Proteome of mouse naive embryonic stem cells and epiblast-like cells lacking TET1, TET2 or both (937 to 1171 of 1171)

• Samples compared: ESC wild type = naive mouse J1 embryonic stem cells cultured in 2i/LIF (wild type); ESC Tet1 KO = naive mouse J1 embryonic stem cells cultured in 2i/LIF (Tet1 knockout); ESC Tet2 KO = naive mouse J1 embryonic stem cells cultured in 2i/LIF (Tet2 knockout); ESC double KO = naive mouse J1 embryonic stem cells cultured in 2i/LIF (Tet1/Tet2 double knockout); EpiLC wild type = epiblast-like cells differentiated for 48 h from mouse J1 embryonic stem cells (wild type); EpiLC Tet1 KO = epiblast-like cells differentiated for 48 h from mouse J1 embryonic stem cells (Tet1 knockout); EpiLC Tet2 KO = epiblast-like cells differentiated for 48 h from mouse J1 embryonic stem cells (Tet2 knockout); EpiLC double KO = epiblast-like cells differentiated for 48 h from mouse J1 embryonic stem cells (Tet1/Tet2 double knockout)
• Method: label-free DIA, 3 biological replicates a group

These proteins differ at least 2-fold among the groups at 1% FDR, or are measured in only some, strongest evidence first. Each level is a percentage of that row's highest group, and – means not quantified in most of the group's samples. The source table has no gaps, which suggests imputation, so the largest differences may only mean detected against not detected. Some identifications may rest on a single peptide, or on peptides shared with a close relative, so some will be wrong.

gene_name,accession,description,ESC wild type,ESC Tet1 KO,ESC Tet2 KO,ESC double KO,EpiLC wild type,EpiLC Tet1 KO,EpiLC Tet2 KO,EpiLC double KO
Maea,Q4VC33,E3 ubiquitin-protein transferase MAEA,76,25,35,50,100,84,93,81
Gabarapl2,P60521,Gamma-aminobutyric acid receptor-associated protein-like 2,56,33,46,74,69,56,88,100
Arl14ep,Q8BIX3,ARL14 effector protein,44,48,55,29,69,100,53,56
Mlst8,Q9DCJ1,Target of rapamycin complex subunit LST8,79,87,85,100,67,68,28,61
Mrps15,Q9DC71,Small ribosomal subunit protein uS15m,81,100,92,54,71,65,40,66
Pald1,P70261,Paladin,99,100,88,69,52,52,62,50
Dmtn,Q9WV69,Dematin,98,86,100,80,29,22,41,30
Git2,Q9JLQ2,ARF GTPase-activating protein GIT2,92,100,71,80,62,42,58,57
Pcbp4,P57724,Poly(rC)-binding protein 4,52,47,50,43,87,100,79,92
Rnf181,Q9CY62,E3 ubiquitin-protein ligase RNF181,68,49,94,49,77,42,100,66
Rdh11,Q9QYF1,Retinol dehydrogenase 11,57,52,46,45,94,70,100,55
Atad5,Q4QY64,ATPase family AAA domain-containing protein 5,96,100,94,79,66,46,65,68
Pi4k2a,Q2TBE6,Phosphatidylinositol 4-kinase type 2-alpha,96,85,100,72,69,53,68,42
Etfdh,Q921G7,"Electron transfer flavoprotein-ubiquinone oxidoreductase, mitochondrial",87,98,100,88,22,47,66,53
Pcmtd1,P59913,Protein-L-isoaspartate O-methyltransferase domain-containing protein 1,94,100,48,88,22,23,23,30
Fancd2,Q80V62,Fanconi anemia group D2 protein homolog,45,25,27,28,86,87,76,100
Src,P05480,Proto-oncogene tyrosine-protein kinase Src,97,100,91,83,40,31,39,45
Gng5,Q80SZ7,Guanine nucleotide-binding protein G(I)/G(S)/G(O) subunit gamma-5,68,55,79,100,52,32,49,42
Tmbim6,Q9D2C7,Bax inhibitor 1,55,57,100,53,43,47,70,45
Shcbp1,Q9Z179,SHC SH2 domain-binding protein 1,83,46,57,54,65,38,100,73
Usp38,Q8BW70,Ubiquitin carboxyl-terminal hydrolase 38,64,52,100,75,97,25,98,85
Sumf2,Q8BPG6,Inactive C-alpha-formylglycine-generating enzyme 2,80,62,100,87,36,49,48,59
Tmem14c,Q9CQN6,Transmembrane protein 14C,62,94,54,100,38,50,42,56
Nbn,Q9R207,Nibrin,55,36,84,37,90,77,100,79
Tmem256,Q5F285,Transmembrane protein 256,100,95,88,95,38,62,47,62
Six4,Q61321,Homeobox protein SIX4,38,31,29,27,73,100,57,51
Spp1,P10923,Osteopontin,100,91,70,73,31,50,47,28
Abhd14b,Q8VCR7,Putative protein-lysine deacylase ABHD14B,54,31,39,56,95,94,97,100
Stard5,Q9EPQ7,StAR-related lipid transfer protein 5,25,74,96,85,72,91,80,100
Naa40,Q8VE10,N-alpha-acetyltransferase 40,86,100,90,69,34,39,41,43
Or4k41,Q7TQY1,Olfactory receptor,88,62,84,83,67,40,100,86
Vps53,Q8CCB4,Vacuolar protein sorting-associated protein 53 homolog,90,83,100,88,43,35,40,41
Arhgef2,Q60875,Rho guanine nucleotide exchange factor 2,49,63,72,49,80,100,84,89
Ube2d1,P61080,Ubiquitin-conjugating enzyme E2 D1,58,49,54,62,85,85,100,88
Lrrfip2,Q91WK0,Leucine-rich repeat flightless-interacting protein 2,80,39,35,41,58,91,88,100
Ppp1r11,Q8K1L5,E3 ubiquitin-protein ligase PPP1R11,50,42,85,59,79,92,100,81
Cdca3,Q99M54,Cell division cycle-associated protein 3,44,62,63,25,91,46,100,79
Fam98c,E9PYD1,"Family with sequence similarity 98, member C",100,83,77,58,67,57,46,45
Reep5,G3X8R0,Receptor expression-enhancing protein,22,23,31,35,41,33,37,100
Ino80,Q6ZPV2,Chromatin-remodeling ATPase INO80,60,100,57,53,38,39,45,48
Coq9,Q8K1Z0,"Ubiquinone biosynthesis protein COQ9, mitochondrial",100,67,98,82,58,56,51,46
Htra2,Q9JIY5,"Serine protease HTRA2, mitochondrial",81,100,68,88,78,48,38,79
Aup1,P70295,Lipid droplet-regulating VLDL assembly factor AUP1,42,51,83,70,94,100,71,65
Yrdc,Q3U5F4,Threonylcarbamoyl-AMP synthase,53,46,46,40,80,42,100,86
Smg6,P61406,Telomerase-binding protein EST1A,55,50,53,70,86,92,100,81
Iars1,Q8BU30,"Isoleucine--tRNA ligase, cytoplasmic",98,100,46,51,35,37,36,38
Exog,Q8C163,"Nuclease EXOG, mitochondrial",51,45,37,39,67,100,49,62
Vps33a,Q9D2N9,Vacuolar protein sorting-associated protein 33A,48,57,70,79,100,92,93,82
Serf1/Serf2,O88892,Small EDRK-rich factor 1,68,52,46,71,100,76,78,98
Relch,Q148V7,RAB11-binding protein RELCH,87,65,100,72,65,57,59,48
Nedd1,P33215,Protein NEDD1,66,100,43,77,87,24,46,49
Baiap2,Q8BKX1,BAR/IMD domain-containing adapter protein 2,100,90,86,68,52,25,22,32
Tnrc6b,Q8BKI2,Trinucleotide repeat-containing gene 6B protein,66,41,99,30,65,81,100,83
Ccnt1,Q9QWV9,Cyclin-T1,47,46,71,57,74,72,100,77
Dnaaf5,B9EJR8,Dynein axonemal assembly factor 5,52,49,56,41,87,100,95,84
Cpne3,Q8BT60,Copine-3,87,95,100,76,37,34,46,77
Smad2,Q62432,Mothers against decapentaplegic homolog 2,77,75,77,100,73,58,46,41
Heatr5b,Q8C547,HEAT repeat-containing protein 5B,83,100,71,79,60,46,39,47
Sp3,O70494,Transcription factor Sp3,96,100,79,80,64,44,33,54
Mcph1,Q7TT79,Microcephalin,45,33,43,58,67,44,80,100
Pik3r4,Q8VD65,Phosphoinositide 3-kinase regulatory subunit 4,91,100,78,95,78,77,44,46
Slc1a4,O35874,Neutral amino acid transporter A,33,58,68,34,72,63,70,100
Bpnt2,Q80V26,"Golgi-resident adenosine 3',5'-bisphosphate 3'-phosphatase",83,100,54,68,31,47,45,50
Cd151,O35566,CD151 antigen,82,60,100,61,56,35,69,55
Pak4,Q8BTW9,Serine/threonine-protein kinase PAK 4,78,100,95,74,49,54,57,54
Appl1,Q8K3H0,DCC-interacting protein 13-alpha,78,67,84,100,52,35,60,64
Nt5dc2,A0A2I3BR81,5'-nucleotidase domain containing 2,67,44,53,61,89,100,88,95
Mroh1,E0CZ22,Maestro heat-like repeat-containing protein family member 1,97,100,73,38,47,27,35,32
Znf263,Q8CF60,Zinc finger protein 263,58,61,100,33,50,25,91,35
Tia1,P52912,Cytotoxic granule associated RNA binding protein TIA1,54,48,54,55,100,93,79,91
Ube2q1,Q7TSS2,Ubiquitin-conjugating enzyme E2 Q1,64,93,85,24,99,86,100,79
Ppp1r13l,Q5I1X5,RelA-associated inhibitor,56,41,57,62,100,53,71,38
Acbd6,Q9D061,Acyl-CoA-binding domain-containing protein 6,47,38,35,40,87,100,58,98
Plbd2,Q3TCN2,Putative phospholipase B-like 2,73,74,100,83,44,39,40,45
Rnaseh2c,Q9CQ18,Ribonuclease H2 subunit C,49,88,80,100,65,67,55,75
Cebpzos,Q8BTE5,Protein CEBPZOS,73,92,100,98,54,49,58,63
Fez2,Q6TYB5,Fasciculation and elongation protein zeta-2,57,100,89,94,44,46,39,49
Abitram,Q80ZQ9,Protein Abitram,84,100,41,55,40,35,34,29
Tfap2c,Q61312,Transcription factor AP-2 gamma,50,81,80,74,47,27,95,100
Ube2e1,P52482,Ubiquitin-conjugating enzyme E2 E1,57,59,41,62,74,100,87,86
Flot2,Q60634,Flotillin-2,88,61,100,99,61,72,37,47
Vamp4,O70480,Vesicle-associated membrane protein 4,39,78,62,100,60,73,54,74
Slc25a10,Q9QZD8,Mitochondrial dicarboxylate carrier,40,40,35,66,67,100,61,99
Bap1,Q99PU7,Ubiquitin carboxyl-terminal hydrolase BAP1,26,100,95,28,25,26,28,28
Sec63,Q8VHE0,Translocation protein SEC63 homolog,42,44,45,40,73,77,88,100
Adsl,P54822,Adenylosuccinate lyase,49,57,79,59,73,78,100,81
Q922M7,Q922M7,Ashwin,100,50,56,58,40,38,47,55
Tex9,Q9D845,Testis-expressed protein 9,48,47,61,61,100,75,81,87
Cox7c,P17665,"Cytochrome c oxidase subunit 7C, mitochondrial",53,100,48,61,43,48,36,40
Apaf1,O88879,Apoptotic protease-activating factor 1,36,47,66,69,57,75,100,96
Ogt,Q8CGY8,UDP-N-acetylglucosamine--peptide N-acetylglucosaminyltransferase 110 kDa subunit,74,59,61,48,84,47,100,63
Isoc2a,P85094,Isochorismatase domain-containing protein 2A,72,84,100,84,71,51,62,48
Rxrb,P28704,Retinoic acid receptor RXR-beta,38,49,56,63,100,94,74,85
Necap1,Q9CR95,Adaptin ear-binding coat-associated protein 1,85,67,100,66,54,56,57,47
Stt3a,P46978,Dolichyl-diphosphooligosaccharide--protein glycosyltransferase subunit STT3A,69,98,100,92,76,48,47,41
Golm2,Q6P2L7,Protein GOLM2,35,31,30,82,78,84,92,100
Sec24b,Q80ZX0,"SEC24 homolog B, COPII coat complex component",43,59,74,84,100,76,80,75
Plxna1,P70206,Plexin-A1,60,40,33,29,82,73,50,100
Tamm41,Q3TUH1,"Phosphatidate cytidylyltransferase, mitochondrial",88,100,92,83,63,71,47,52
Plod2,Q9R0B9,"Procollagen-lysine,2-oxoglutarate 5-dioxygenase 2",64,46,83,84,79,76,89,100
Jade3,Q6IE82,Protein Jade-3,36,32,34,42,94,82,98,100
Supt3,Q8BVY4,"SPT3, SAGA and STAGA complex component",79,71,100,77,59,45,49,40
Vps41,Q5KU39,Vacuolar protein sorting-associated protein 41 homolog,36,80,56,95,80,76,80,100
Gemin8,Q8BHE1,Gem-associated protein 8,100,41,31,35,81,53,75,94
Ddx49,Q4FZF3,Probable ATP-dependent RNA helicase DDX49,74,37,32,44,100,42,91,41
Msi1,Q61474,RNA-binding protein Musashi homolog 1,59,77,100,83,44,31,32,47
Gale,Q8R059,UDP-glucose 4-epimerase,100,42,50,39,35,48,50,32
Apoo,Q9DCZ4,MICOS complex subunit Mic26,97,100,67,56,78,66,41,54
AU018091,E9PWS4,Expressed sequence AU018091,36,51,51,45,97,100,42,61
Dctpp1,Q9QY93,dCTP pyrophosphatase 1,53,46,80,68,100,94,96,84
Zik1,Q80YP6,Zinc finger protein interacting with ribonucleoprotein K,58,56,47,34,100,55,36,56
Nat9,Q3UG98,Alpha/beta-tubulin-N-acetyltransferase 9,59,28,33,30,100,93,83,76
Dapk3,O54784,Death-associated protein kinase 3,39,43,30,28,100,100,33,94
Zc3h8,Q9JJ48,Zinc finger CCCH domain-containing protein 8,76,47,61,51,93,98,100,86
L3mbtl3,Q8BLB7,Lethal(3)malignant brain tumor-like protein 3,34,55,38,77,79,100,31,61
Mindy1,Q76LS9,Ubiquitin carboxyl-terminal hydrolase MINDY-1,73,84,81,100,60,46,61,44
Birc5,O70201,Baculoviral IAP repeat-containing protein 5,46,60,51,45,97,80,100,92
Dab2ip,Q3UHC7,Disabled homolog 2-interacting protein,55,43,51,44,100,58,76,64
Ivd,Q9JHI5,"Isovaleryl-CoA dehydrogenase, mitochondrial",71,100,71,99,57,87,34,57
Plekha2,Q9ERS5,Pleckstrin homology domain-containing family A member 2,82,39,82,58,69,43,100,76
Katna1,Q9WV86,Katanin p60 ATPase-containing subunit A1,100,54,53,47,47,38,51,47
RO60,O08848,RNA-binding protein Ro60,61,53,44,74,100,99,70,83
Akap9,Q70FJ1,A-kinase anchor protein 9,59,33,35,47,53,100,56,67
Mia2,Q91ZV0,Melanoma inhibitory activity protein 2,44,91,100,99,81,56,69,74
Mettl13,Q91YR5,eEF1A lysine and N-terminal methyltransferase,54,47,43,57,72,100,64,73
Pabir2,Q6NZE7,PABIR family member 2,46,38,51,48,59,35,100,55
Fhl1,P97447,Four and a half LIM domains protein 1,92,69,94,48,62,68,100,64
Ppp6r3,Q922D4,Serine/threonine-protein phosphatase 6 regulatory subunit 3,46,61,70,67,91,84,100,85
Itgav,P43406,Integrin alpha-V,99,87,99,100,40,45,60,47
Atp5mc2/Atp5mc3/Atp5mc1,P56383,"ATP synthase F(0) complex subunit C2, mitochondrial",57,100,44,58,32,34,41,55
Prorp,Q8JZY4,Mitochondrial ribonuclease P catalytic subunit,70,40,56,41,100,85,71,96
Chpf,Q6IQX7,Chondroitin sulfate synthase 2,53,47,79,69,100,94,99,89
Dbt,P53395,"Lipoamide acyltransferase component of branched-chain alpha-keto acid dehydrogenase complex, mitochondrial",69,87,71,100,52,73,45,81
Akt1,P31750,RAC-alpha serine/threonine-protein kinase,57,38,85,52,70,34,100,38
Rpusd4,Q9CWX4,"Pseudouridylate synthase RPUSD4, mitochondrial",52,45,46,80,80,98,90,100
Nufip1,Q9QXX8,FMR1-interacting protein NUFIP1,58,52,49,53,74,100,93,84
Fpgs,P48760,"Folylpolyglutamate synthase, mitochondrial",47,59,67,61,76,83,100,93
Anln,Q8K298,Anillin,58,48,52,58,92,76,100,87
Ergic1,Q9DC16,Endoplasmic reticulum-Golgi intermediate compartment protein 1,77,69,100,72,40,32,51,37
Zfp936,Q3ULA8,Zinc finger protein 936,95,100,74,88,48,54,51,66
Vps4a,Q8VEJ9,Vacuolar protein sorting-associated protein 4A,79,76,100,94,74,52,57,42
Msmo1,Q9CRA4,Methylsterol monooxygenase 1,45,46,70,57,100,65,83,81
Alkbh8,Q80Y20,tRNA (carboxymethyluridine(34)-5-O)-methyltransferase ALKBH8,100,71,53,56,65,52,33,46
Mtx2,O88441,Metaxin-2,100,93,48,88,69,41,33,34
Ldb1,P70662,LIM domain-binding protein 1,33,42,35,35,74,100,73,75
Nt5c3b,Q3UFY7,7-methylguanosine phosphate-specific 5'-nucleotidase,74,89,100,99,59,48,54,60
Dpp9,Q8BVG4,Dipeptidyl peptidase 9,45,40,58,47,100,89,87,95
Esyt1,Q3U7R1,Extended synaptotagmin-1,73,100,71,85,44,52,40,51
Kifc5b,E9PUA5,Kinesin-like protein,79,97,75,100,58,40,42,62
Znf609,Q8BZ47,Zinc finger protein 609,60,65,62,44,98,100,89,85
Thap11,Q9JJD0,THAP domain-containing protein 11,50,46,63,58,100,66,80,82
Cks1b,P61025,Cyclin-dependent kinases regulatory subunit 1,63,46,60,62,95,76,95,100
Smc6,Q924W5,Structural maintenance of chromosomes protein 6,46,87,100,69,63,60,74,61
Slc12a2,P55012,Solute carrier family 12 member 2,100,93,78,71,62,48,62,46
Vrk3,Q8K3G5,Serine/threonine-protein kinase VRK3,85,70,93,100,39,60,37,41
Stx4,P70452,Syntaxin-4,88,86,100,99,56,49,49,54
Hmg20b,Q9Z104,SWI/SNF-related matrix-associated actin-dependent regulator of chromatin subfamily E member 1-related,55,54,48,60,92,76,75,100
Cript,O70333,Cysteine-rich PDZ-binding protein,64,41,40,49,100,79,86,75
Ddx3y,Q62095,ATP-dependent RNA helicase DDX3Y,32,58,45,100,61,78,49,75
Ppp1r21,Q3TDD9,Protein phosphatase 1 regulatory subunit 21,45,44,44,46,59,80,100,62
Slc7a6os,Q7TPE5,Probable RNA polymerase II nuclear localization protein SLC7A6OS,75,40,58,57,77,65,100,83
Fau,P62862,Ubiquitin-like FUBI-ribosomal protein eS30 fusion protein,81,51,53,49,82,71,65,100
Myo10,F8VQB6,Unconventional myosin-X,81,90,100,65,45,44,85,46
Cetn3,O35648,Centrin-3,65,47,53,62,79,65,100,95
Cenpc,P49452,Centromere protein C,100,60,63,73,49,51,55,66
Lpcat3,Q91V01,Lysophospholipid acyltransferase 5,86,89,100,90,50,47,65,50
Eri3,Q8C460,ERI1 exoribonuclease 3,100,94,94,92,65,41,61,55
Srfbp1,Q9CZ91,Serum response factor-binding protein 1,77,53,70,37,87,53,100,84
Surf1,P09925,Surfeit locus protein 1,100,83,80,81,65,52,40,53
Wdr6,Q99ME2,tRNA (34-2'-O)-methyltransferase regulator WDR6,85,57,60,46,100,86,93,85
Msh3,P13705,DNA mismatch repair protein Msh3,93,64,41,75,100,58,88,100
Lcmt2,Q8BYR1,tRNA wybutosine-synthesizing protein 4,64,86,100,90,65,50,58,54
Trip6,Q9Z1Y4,Thyroid receptor-interacting protein 6,39,42,36,52,100,86,88,70
Ybx1,P62960,Y-box-binding protein 1,48,51,57,57,72,81,95,100
Prodh,Q9WU79,"Proline dehydrogenase 1, mitochondrial",53,100,39,80,68,66,51,50
Dcun1d5,Q9CXV9,DCN1-like protein 5,51,49,57,71,100,79,81,84
Commd2,Q8BXC6,COMM domain-containing protein 2,80,83,92,100,39,52,62,73
Atp6v0a1,Q9Z1G4,V-type proton ATPase 116 kDa subunit a 1,77,94,100,87,72,43,65,36
Mocs2,Q9Z224,Molybdopterin synthase sulfur carrier subunit,98,78,100,44,53,44,66,64
Nme4,Q9WV84,"Nucleoside diphosphate kinase, mitochondrial",43,70,46,77,90,83,67,100
Pced1a/Pced1b,Q6P1Z5,PC-esterase domain-containing protein 1A,80,100,97,98,47,76,80,72
Znf330,Q922H9,Zinc finger protein 330,58,35,100,75,77,73,70,62
Ska1,Q9CPV1,SKA complex subunit 1,42,53,61,64,85,69,100,95
Cap1,P40124,Adenylyl cyclase-associated protein 1,46,46,97,55,100,93,93,90
Mplkip,Q9D011,M-phase-specific PLK1-interacting protein,50,63,59,71,100,80,90,99
Cdk2ap2,Q9CPY4,Cyclin-dependent kinase 2-associated protein 2,58,71,53,47,100,75,73,95
Rell1,Q8K2J7,RELT-like protein 1,100,71,61,65,48,53,55,55
Abhd10,Q6PE15,"Palmitoyl-protein thioesterase ABHD10, mitochondrial",76,71,93,100,63,54,55,47
Arpc1a,Q9R0Q6,Actin-related protein 2/3 complex subunit 1A,89,74,45,82,71,100,49,92
Grn,P28798,Progranulin,76,100,97,94,64,62,55,37
Nrbf2,Q8VCQ3,Nuclear receptor-binding factor 2,37,100,88,81,84,39,90,88
Eif4e2,Q8BMB3,Eukaryotic translation initiation factor 4E type 2,48,91,88,84,60,85,80,100
Cecr2,E9Q2Z1,Chromatin remodeling regulator CECR2,49,61,42,57,88,100,76,99
Ctc1,Q5SUQ9,CST complex subunit CTC1,87,88,94,100,75,42,88,83
Dennd10,Q9D8N2,DENN domain-containing protein 10,69,100,76,66,39,46,52,44
Map2k1,P31938,Dual specificity mitogen-activated protein kinase kinase 1,73,71,90,100,62,64,41,51
Dcun1d3,Q8K0V2,DCN1-like protein 3,100,77,89,71,43,42,45,41
Nsd2,Q8BVE8,Histone-lysine N-methyltransferase NSD2,93,68,63,46,100,81,80,67
Cnbp,A0A0N4SVS6,CCHC-type zinc finger nucleic acid binding protein,51,49,56,56,100,92,83,82
Pask,Q8CEE6,PAS domain-containing serine/threonine-protein kinase,42,80,60,68,72,76,100,96
Rimoc1,Q8BR90,RAB7A-interacting MON1-CCZ1 complex subunit 1,49,56,66,100,46,92,85,72
Gstm3,P19639,Glutathione S-transferase Mu 3,92,100,100,77,49,60,50,57
Sinhcaf,Q8C8M1,SIN3-HDAC complex-associated factor,61,43,55,59,100,71,79,66
Rlim,Q9WTV7,E3 ubiquitin-protein ligase RLIM,38,49,47,58,83,71,100,71
Cox7a2l,Q61387,"Cytochrome c oxidase subunit 7A2-like, mitochondrial",75,100,73,80,62,59,48,66
Atpaf1,Q811I0,ATP synthase mitochondrial F1 complex assembly factor 1,72,83,89,87,75,100,49,54
Kdm4c,Q8VCD7,Lysine-specific demethylase 4C,74,65,43,68,95,95,92,100
Serhl,Q9EPB5,Serine hydrolase-like protein,44,88,100,76,63,72,39,73
Vamp3,P63024,Vesicle-associated membrane protein 3,39,100,84,95,86,89,69,88
Cenph,Q9QYM8,Centromere protein H,93,45,67,69,89,100,94,99
Arhgap12,Q8C0D4,Rho GTPase-activating protein 12,100,67,93,74,61,63,48,70
Aco1,P28271,Cytoplasmic aconitate hydratase,82,94,90,100,48,60,61,52
Pacs1,Q8K212,Phosphofurin acidic cluster sorting protein 1,47,54,68,61,100,96,71,76
Gpatch11,Q3UFS4,G patch domain-containing protein 11,47,65,68,92,68,94,100,91
Ephb4,P54761,Ephrin type-B receptor 4,94,100,90,65,53,51,45,48
Grk6,O70293,G protein-coupled receptor kinase 6,64,58,45,59,81,79,100,100
Q80WR5,Q80WR5,UPF0688 protein C1orf174 homolog,48,64,75,83,87,92,100,90
Gmnn,O88513,Geminin,47,77,61,83,73,89,79,100
Nsmce3,Q9CPR8,Non-structural maintenance of chromosomes element 3 homolog,90,70,74,100,89,54,45,74
Txn2,P97493,"Thioredoxin, mitochondrial",48,82,100,81,63,69,63,57
Bbc3,Q99ML1,Bcl-2-binding component 3,58,55,53,50,100,81,84,74
Tango6,Q8C3S2,Transport and Golgi organization protein 6 homolog,75,46,71,78,100,64,92,97
Q3TTL0,Q3TTL0,Uncharacterized protein C3orf38 homolog,83,67,53,45,100,73,85,83
Homer3,Q99JP6,Homer protein homolog 3,97,86,94,90,45,88,100,92
Fhl3,Q9R059,Four and a half LIM domains protein 3,54,73,67,45,98,100,76,89
Rab5if,Q9CQT9,GEL complex subunit OPTI,48,68,72,59,89,92,100,86
Pak1,G5E884,non-specific serine/threonine protein kinase,83,62,48,64,84,84,76,100
Fhip2a,Q8CDM8,FHF complex subunit HOOK interacting protein 2A,49,56,49,50,45,100,58,51
Zfp980,A2A9J5,Zinc finger protein 980,71,99,100,86,43,52,84,94
Faf2,Q3TDN2,FAS-associated factor 2,49,100,81,88,78,100,76,84
Crocc,Q8CJ40,Rootletin,83,60,100,48,95,90,83,96
Msra,Q9D6Y7,Mitochondrial peptide methionine sulfoxide reductase,76,54,81,49,77,69,100,66
Mrps18a,Q99N85,Large ribosomal subunit protein mL66,59,64,50,100,50,58,45,46
Uqcrc1,Q9CZ13,"Cytochrome b-c1 complex subunit 1, mitochondrial",74,94,78,88,77,100,48,89
Ing4,Q8C0D7,Inhibitor of growth protein 4,80,66,85,100,89,50,56,54